== Serum metabolites in mice with burn injury, Pseudomonas aeruginosa infection, or both ==

Mice were given a thermal burn, infected with the opportunistic pathogen Pseudomonas aeruginosa, given both, or left untreated. Serum was then collected by cardiac puncture and its small polar and lipid-like metabolites were profiled by GC-TOF mass spectrometry after derivatization. Burn wounds break the skin barrier and blunt host defences, so infection after a burn often progresses to sepsis, and the aim was to find circulating metabolites that flag it.

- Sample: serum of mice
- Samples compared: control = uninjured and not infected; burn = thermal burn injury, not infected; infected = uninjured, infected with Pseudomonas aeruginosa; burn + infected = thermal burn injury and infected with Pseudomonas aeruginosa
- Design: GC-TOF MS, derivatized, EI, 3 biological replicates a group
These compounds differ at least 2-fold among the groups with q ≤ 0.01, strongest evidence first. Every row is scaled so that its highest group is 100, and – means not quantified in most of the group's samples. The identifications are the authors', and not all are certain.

- Glucose 6-phosphate | control = 4, burn = 6, infected = 6, burn + infected = 100
- Fructose 6-phosphate | control = 19, burn = 24, infected = 26, burn + infected = 100
- Hippuric acid | control = 100, burn = 53, infected = 98, burn + infected = 23
- Indole-3-acetic acid | control = 100, burn = 67, infected = 88, burn + infected = 31
- Uracil | control = 46, burn = 33, infected = 40, burn + infected = 100
- Glucose | control = 100, burn = 61, infected = 77, burn + infected = 33

Glucose 6-phosphate and fructose 6-phosphate, which are normally intracellular, peak sharply in mice that were both burned and infected, as does uracil. Because blood was left to clot for hours, this could partly reflect release from lysed blood or tissue cells rather than altered metabolism alone. Glucose, hippuric acid and indole-3-acetic acid, the last two largely gut-microbe derived, are lowest in the combined group, and hippuric acid is also reduced by burn alone.